Proteome of extracellular vesicles from human MOLM-14 leukemia cells treated with crenolanib, HPI-1 or both (1 to 113 of 454)

Extracellular vesicles were isolated from the culture medium of MOLM-14 acute myeloid leukemia cells, which carry an activating FLT3 internal tandem duplication. The vesicles were purified by tangential flow filtration and size-exclusion chromatography from cells grown for 48 h in vesicle-depleted medium. The cells received vehicle, the FLT3 inhibitor crenolanib, the GLI/Hedgehog pathway inhibitor HPI-1, or a low-dose combination of both. The vesicle contents indicate what the leukemia cells export to their surroundings under each treatment.

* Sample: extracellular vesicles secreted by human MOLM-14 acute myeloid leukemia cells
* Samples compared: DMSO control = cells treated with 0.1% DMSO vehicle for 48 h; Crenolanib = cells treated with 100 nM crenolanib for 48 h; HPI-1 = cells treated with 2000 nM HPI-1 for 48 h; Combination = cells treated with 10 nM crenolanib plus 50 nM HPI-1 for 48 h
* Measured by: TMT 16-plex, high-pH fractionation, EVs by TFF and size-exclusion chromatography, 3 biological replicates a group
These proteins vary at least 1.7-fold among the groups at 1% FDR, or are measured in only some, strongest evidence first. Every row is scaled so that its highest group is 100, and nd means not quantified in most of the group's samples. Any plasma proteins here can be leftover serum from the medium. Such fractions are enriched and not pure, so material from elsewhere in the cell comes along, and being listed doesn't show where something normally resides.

* ELANE Neutrophil elastase [P08246] [DMSO control = 55, Crenolanib = 17, HPI-1 = 100, Combination = 19]
* GAB1 GRB2-associated-binding protein 1 [Q13480] [DMSO control = 55, Crenolanib = 17, HPI-1 = 100, Combination = 17]
* SH3KBP1 SH3 domain-containing kinase-binding protein 1 [Q96B97] [DMSO control = 60, Crenolanib = 18, HPI-1 = 100, Combination = 24]
* RPS27A/UBC/UBB/… Ubiquitin-ribosomal protein eS31 fusion protein [P62979] [DMSO control = 69, Crenolanib = 20, HPI-1 = 100, Combination = 28]
* COL23A1/COL25A1 Collagen alpha-1(XXIII) chain [Q86Y22] [DMSO control = 100, Crenolanib = 15, HPI-1 = 77, Combination = 20]
* CHST11 Carbohydrate sulfotransferase 11 [Q9NPF2] [DMSO control = 71, Crenolanib = 14, HPI-1 = 100, Combination = 22]
* SHC1 SHC-transforming protein 1 [P29353] [DMSO control = 70, Crenolanib = 21, HPI-1 = 100, Combination = 25]
* MFGE8 Lactadherin [Q08431] [DMSO control = 55, Crenolanib = 23, HPI-1 = 100, Combination = 26]
* RPS26/RPS26P11 Small ribosomal subunit protein eS26 [P62854] [DMSO control = 100, Crenolanib = 20, HPI-1 = 20, Combination = 23]
* BST2 Bone marrow stromal antigen 2 [Q10589] [DMSO control = 66, Crenolanib = 24, HPI-1 = 100, Combination = 28]
* SOS1 Son of sevenless homolog 1 [Q07889] [DMSO control = 66, Crenolanib = 24, HPI-1 = 100, Combination = 26]
* PRG2 Bone marrow proteoglycan [P13727] [DMSO control = 100, Crenolanib = 24, HPI-1 = 48, Combination = 29]
* PRC1 Protein regulator of cytokinesis 1 [O43663] [DMSO control = 78, Crenolanib = 24, HPI-1 = 100, Combination = 36]
* CD2AP CD2-associated protein [Q9Y5K6] [DMSO control = 56, Crenolanib = 23, HPI-1 = 100, Combination = 29]
* AZU1 Azurocidin [P20160] [DMSO control = 56, Crenolanib = 24, HPI-1 = 100, Combination = 29]
* SLA Src-like-adapter [Q13239] [DMSO control = 82, Crenolanib = 23, HPI-1 = 100, Combination = 31]
* TTYH3 Protein tweety homolog 3 [Q9C0H2] [DMSO control = 54, Crenolanib = 25, HPI-1 = 100, Combination = 30]
* SOS2 Son of sevenless homolog 2 [Q07890] [DMSO control = 61, Crenolanib = 23, HPI-1 = 100, Combination = 27]
* UBASH3B Ubiquitin-associated and SH3 domain-containing protein B [Q8TF42] [DMSO control = 74, Crenolanib = 24, HPI-1 = 100, Combination = 30]
* CIT Citron Rho-interacting kinase [O14578] [DMSO control = 90, Crenolanib = 26, HPI-1 = 100, Combination = 37]
* PIK3R1 Phosphatidylinositol 3-kinase regulatory subunit alpha [P27986] [DMSO control = 62, Crenolanib = 26, HPI-1 = 100, Combination = 29]
* INPP5D Phosphatidylinositol 3,4,5-trisphosphate 5-phosphatase 1 [Q92835] [DMSO control = 70, Crenolanib = 26, HPI-1 = 100, Combination = 29]
* RPL14 Large ribosomal subunit protein eL14 [P50914] [DMSO control = 100, Crenolanib = 25, HPI-1 = 28, Combination = 29]
* TEC Tyrosine-protein kinase Tec [P42680] [DMSO control = 61, Crenolanib = 26, HPI-1 = 100, Combination = 32]
* SRGN Serglycin [P10124] [DMSO control = 100, Crenolanib = 12, HPI-1 = 35, Combination = 18]
* CBL E3 ubiquitin-protein ligase CBL [P22681] [DMSO control = 73, Crenolanib = 26, HPI-1 = 100, Combination = 31]
* RACGAP1 Rac GTPase-activating protein 1 [Q9H0H5] [DMSO control = 89, Crenolanib = 26, HPI-1 = 100, Combination = 36]
* CEP55 Centrosomal protein of 55 kDa [Q53EZ4] [DMSO control = 65, Crenolanib = 29, HPI-1 = 100, Combination = 34]
* RPL10/RPL10L Large ribosomal subunit protein uL16 [P27635] [DMSO control = 100, Crenolanib = 26, HPI-1 = 26, Combination = 28]
* KIF23 Kinesin-like protein KIF23 [Q02241] [DMSO control = 91, Crenolanib = 26, HPI-1 = 100, Combination = 37]
* SLC7A2 Cationic amino acid transporter 2 [P52569] [DMSO control = 100, Crenolanib = 24, HPI-1 = 52, Combination = 31]
* SLC38A2 Sodium-coupled neutral amino acid symporter 2 [Q96QD8] [DMSO control = 100, Crenolanib = 25, HPI-1 = 54, Combination = 33]
* AURKB Aurora kinase B [Q96GD4] [DMSO control = 80, Crenolanib = 28, HPI-1 = 100, Combination = 39]
* KIF14 Kinesin-like protein KIF14 [Q15058] [DMSO control = 86, Crenolanib = 29, HPI-1 = 100, Combination = 39]
* RPL27A Large ribosomal subunit protein uL15 [P46776] [DMSO control = 100, Crenolanib = 23, HPI-1 = 23, Combination = 26]
* GRAP GRB2-related adapter protein [Q13588] [DMSO control = 89, Crenolanib = 26, HPI-1 = 100, Combination = 33]
* PTPN11 Tyrosine-protein phosphatase non-receptor type 11 [Q06124] [DMSO control = 67, Crenolanib = 25, HPI-1 = 100, Combination = 29]
* KIF4A Chromosome-associated kinesin KIF4A [O95239] [DMSO control = 78, Crenolanib = 28, HPI-1 = 100, Combination = 37]
* CD63 CD63 antigen [P08962] [DMSO control = 67, Crenolanib = 28, HPI-1 = 100, Combination = 31]
* EPX Eosinophil peroxidase [P11678] [DMSO control = 100, Crenolanib = 27, HPI-1 = 76, Combination = 31]
* RPL18A Large ribosomal subunit protein eL20 [Q02543] [DMSO control = 100, Crenolanib = 27, HPI-1 = 28, Combination = 29]
* GRB2 Growth factor receptor-bound protein 2 [P62993] [DMSO control = 80, Crenolanib = 27, HPI-1 = 100, Combination = 34]
* KIF2A Kinesin-like protein KIF2A [O00139] [DMSO control = 85, Crenolanib = 30, HPI-1 = 100, Combination = 39]
* CD37 Leukocyte antigen CD37 [P11049] [DMSO control = 56, Crenolanib = 26, HPI-1 = 100, Combination = 34]
* GAB3 GRB2-associated-binding protein 3 [Q8WWW8] [DMSO control = 61, Crenolanib = 30, HPI-1 = 100, Combination = 33]
* CDCA8 Borealin [Q53HL2] [DMSO control = 76, Crenolanib = 29, HPI-1 = 100, Combination = 40]
* RPS9 Small ribosomal subunit protein uS4 [P46781] [DMSO control = 100, Crenolanib = 29, HPI-1 = 26, Combination = 31]
* AGRN Agrin [O00468] [DMSO control = 100, Crenolanib = 28, HPI-1 = 77, Combination = 33]
* PLCD1 1-phosphatidylinositol 4,5-bisphosphate phosphodiesterase delta-1 [P51178] [DMSO control = 100, Crenolanib = 27, HPI-1 = 28, Combination = 30]
* PLEKHB2 Pleckstrin homology domain-containing family B member 2 [Q96CS7] [DMSO control = 54, Crenolanib = 27, HPI-1 = 100, Combination = 28]
* CD81 CD81 antigen [P60033] [DMSO control = 56, Crenolanib = 22, HPI-1 = 100, Combination = 29]
* MLC1 Membrane protein MLC1 [Q15049] [DMSO control = 100, Crenolanib = 27, HPI-1 = 90, Combination = 39]
* RPL3 Large ribosomal subunit protein uL3 [P39023] [DMSO control = 100, Crenolanib = 30, HPI-1 = 29, Combination = 31]
* CYLD Ubiquitin carboxyl-terminal hydrolase CYLD [Q9NQC7] [DMSO control = 83, Crenolanib = 31, HPI-1 = 100, Combination = 41]
* RPS8 Small ribosomal subunit protein eS8 [P62241] [DMSO control = 100, Crenolanib = 27, HPI-1 = 26, Combination = 29]
* TK1 Thymidine kinase, cytosolic [P04183] [DMSO control = 100, Crenolanib = 30, HPI-1 = 59, Combination = 36]
* CCDC50 Coiled-coil domain-containing protein 50 [Q8IVM0] [DMSO control = 89, Crenolanib = 26, HPI-1 = 100, Combination = 38]
* GAB2 GRB2-associated-binding protein 2 [Q9UQC2] [DMSO control = 76, Crenolanib = 28, HPI-1 = 100, Combination = 34]
* CBLB E3 ubiquitin-protein ligase CBL-B [Q13191] [DMSO control = 67, Crenolanib = 28, HPI-1 = 100, Combination = 37]
* PLK1 Serine/threonine-protein kinase PLK1 [P53350] [DMSO control = 81, Crenolanib = 32, HPI-1 = 100, Combination = 39]
* MINK1 Misshapen-like kinase 1 [Q8N4C8] [DMSO control = 67, Crenolanib = 30, HPI-1 = 100, Combination = 37]
* TJP2 Tight junction protein 2 [Q9UDY2] [DMSO control = 99, Crenolanib = 32, HPI-1 = 100, Combination = 44]
* CLSTN2 Calsyntenin-2 [Q9H4D0] [DMSO control = 100, Crenolanib = 30, HPI-1 = 94, Combination = 35]
* SDC2 Syndecan-2 [P34741] [DMSO control = 73, Crenolanib = 30, HPI-1 = 100, Combination = 32]
* KIF2C Kinesin-like protein KIF2C [Q99661] [DMSO control = 74, Crenolanib = 28, HPI-1 = 100, Combination = 37]
* ADIPOR1 Adiponectin receptor protein 1 [Q96A54] [DMSO control = 100, Crenolanib = 28, HPI-1 = 47, Combination = 32]
* CLSTN1 Calsyntenin-1 [O94985] [DMSO control = 73, Crenolanib = 26, HPI-1 = 100, Combination = 32]
* INCENP Inner centromere protein [Q9NQS7] [DMSO control = 77, Crenolanib = 30, HPI-1 = 100, Combination = 43]
* RPL24 Large ribosomal subunit protein eL24 [P83731] [DMSO control = 100, Crenolanib = 32, HPI-1 = 28, Combination = 33]
* FLT3 Receptor-type tyrosine-protein kinase FLT3 [P36888] [DMSO control = 69, Crenolanib = 27, HPI-1 = 100, Combination = 38]
* PIK3CA Phosphatidylinositol 4,5-bisphosphate 3-kinase catalytic subunit alpha isoform [P42336] [DMSO control = 62, Crenolanib = 31, HPI-1 = 100, Combination = 32]
* SCUBE1 Signal peptide, CUB and EGF-like domain-containing protein 1 [Q8IWY4] [DMSO control = 61, Crenolanib = 24, HPI-1 = 100, Combination = 25]
* KIF20B Kinesin-like protein KIF20B [Q96Q89] [DMSO control = 89, Crenolanib = 32, HPI-1 = 100, Combination = 42]
* SLC6A6 Sodium- and chloride-dependent taurine transporter [P31641] [DMSO control = 100, Crenolanib = 32, HPI-1 = 71, Combination = 41]
* KIF20A Kinesin-like protein KIF20A [O95235] [DMSO control = 74, Crenolanib = 32, HPI-1 = 100, Combination = 44]
* RPS2 Small ribosomal subunit protein uS5 [P15880] [DMSO control = 100, Crenolanib = 33, HPI-1 = 30, Combination = 35]
* TSPAN4 Tetraspanin-4 [O14817] [DMSO control = 81, Crenolanib = 29, HPI-1 = 100, Combination = 32]
* PIK3CB Phosphatidylinositol 4,5-bisphosphate 3-kinase catalytic subunit beta isoform [P42338] [DMSO control = 67, Crenolanib = 33, HPI-1 = 100, Combination = 36]
* DNAJA1 DnaJ homolog subfamily A member 1 [P31689] [DMSO control = 72, Crenolanib = 31, HPI-1 = 100, Combination = 37]
* EVA1B Protein eva-1 homolog B [Q9NVM1] [DMSO control = 87, Crenolanib = 25, HPI-1 = 100, Combination = 31]
* RPL4 Large ribosomal subunit protein uL4 [P36578] [DMSO control = 100, Crenolanib = 29, HPI-1 = 30, Combination = 32]
* INPPL1 Phosphatidylinositol 3,4,5-trisphosphate 5-phosphatase 2 [O15357] [DMSO control = 68, Crenolanib = 29, HPI-1 = 100, Combination = 33]
* MVB12A Multivesicular body subunit 12A [Q96EY5] [DMSO control = 65, Crenolanib = 33, HPI-1 = 100, Combination = 42]
* SERINC5 Serine incorporator 5 [Q86VE9] [DMSO control = 51, Crenolanib = 23, HPI-1 = 100, Combination = 26]
* ARAP1 Arf-GAP with Rho-GAP domain, ANK repeat and PH domain-containing protein 1 [Q96P48] [DMSO control = 61, Crenolanib = 33, HPI-1 = 100, Combination = 36]
* RPL21 Large ribosomal subunit protein eL21 [P46778] [DMSO control = 100, Crenolanib = 33, HPI-1 = 27, Combination = 33]
* CRKL Crk-like protein [P46109] [DMSO control = 73, Crenolanib = 33, HPI-1 = 100, Combination = 41]
* SDCBP Syntenin-1 [O00560] [DMSO control = 68, Crenolanib = 35, HPI-1 = 100, Combination = 40]
* CFD Complement factor D [P00746] [DMSO control = 49, Crenolanib = 32, HPI-1 = 100, Combination = 36]
* RPL7 Large ribosomal subunit protein uL30 [P18124] [DMSO control = 100, Crenolanib = 32, HPI-1 = 36, Combination = 37]
* HSH2D Hematopoietic SH2 domain-containing protein [Q96JZ2] [DMSO control = 70, Crenolanib = 35, HPI-1 = 100, Combination = 37]
* TNK2 Activated CDC42 kinase 1 [Q07912] [DMSO control = 58, Crenolanib = 30, HPI-1 = 100, Combination = 41]
* LNX2 Ligand of Numb protein X 2 [Q8N448] [DMSO control = 69, Crenolanib = 31, HPI-1 = 100, Combination = 35]
* SPATA2 Spermatogenesis-associated protein 2 [Q9UM82] [DMSO control = 89, Crenolanib = 31, HPI-1 = 100, Combination = 45]
* EVI2B Protein EVI2B [P34910] [DMSO control = 100, Crenolanib = 33, HPI-1 = 63, Combination = 41]
* MAP4K5 Mitogen-activated protein kinase kinase kinase kinase 5 [Q9Y4K4] [DMSO control = 63, Crenolanib = 30, HPI-1 = 100, Combination = 33]
* BIRC5 Baculoviral IAP repeat-containing protein 5 [O15392] [DMSO control = 79, Crenolanib = 28, HPI-1 = 100, Combination = 43]
* NEDD4L E3 ubiquitin-protein ligase NEDD4-like [Q96PU5] [DMSO control = 56, Crenolanib = 33, HPI-1 = 100, Combination = 41]
* PRTN3 Myeloblastin [P24158] [DMSO control = 93, Crenolanib = 24, HPI-1 = 100, Combination = 33]
* TSG101 Tumor susceptibility gene 101 protein [Q99816] [DMSO control = 63, Crenolanib = 35, HPI-1 = 100, Combination = 41]
* PIK3R2 Phosphatidylinositol 3-kinase regulatory subunit beta [O00459] [DMSO control = 76, Crenolanib = 32, HPI-1 = 100, Combination = 37]
* C16orf54 Transmembrane protein C16orf54 [Q6UWD8] [DMSO control = 61, Crenolanib = 36, HPI-1 = 100, Combination = 40]
* SHCBP1 SHC SH2 domain-binding protein 1 [Q8NEM2] [DMSO control = 94, Crenolanib = 38, HPI-1 = 100, Combination = 48]
* IQGAP3 Ras GTPase-activating-like protein IQGAP3 [Q86VI3] [DMSO control = 100, Crenolanib = 35, HPI-1 = 84, Combination = 49]
* RPL17 Large ribosomal subunit protein uL22 [P18621] [DMSO control = 100, Crenolanib = 32, HPI-1 = 33, Combination = 34]
* ORAI2 Protein orai-2 [Q96SN7] [DMSO control = 68, Crenolanib = 31, HPI-1 = 100, Combination = 35]
* ANLN Anillin [Q9NQW6] [DMSO control = 95, Crenolanib = 37, HPI-1 = 100, Combination = 48]
* SERINC3 Serine incorporator 3 [Q13530] [DMSO control = 61, Crenolanib = 37, HPI-1 = 100, Combination = 40]
* RPL28 Large ribosomal subunit protein eL28 [P46779] [DMSO control = 100, Crenolanib = 31, HPI-1 = 32, Combination = 34]
* CHST14 Carbohydrate sulfotransferase 14 [Q8NCH0] [DMSO control = 69, Crenolanib = 30, HPI-1 = 100, Combination = 38]
* RPL15 Large ribosomal subunit protein eL15 [P61313] [DMSO control = 100, Crenolanib = 34, HPI-1 = 31, Combination = 38]
* CST3 Cystatin-C [P01034] [DMSO control = 68, Crenolanib = 32, HPI-1 = 100, Combination = 38]
* ARHGEF39 Rho guanine nucleotide exchange factor 39 [Q8N4T4] [DMSO control = 100, Crenolanib = 39, HPI-1 = 87, Combination = 50]

The ribosomal proteins RPS26, RPL14 and RPL10 are highest in vesicles from control cells and reach only about a quarter of that level under every treatment. Adaptors and effectors of receptor tyrosine kinase signalling (GAB1, SHC1, SOS1, SOS2, PIK3R1, CBL) are lowest in vesicles from cells given crenolanib, alone or combined, and highest with HPI-1. Vesicles prepared from serum-containing medium can carry an adsorbed corona of serum proteins.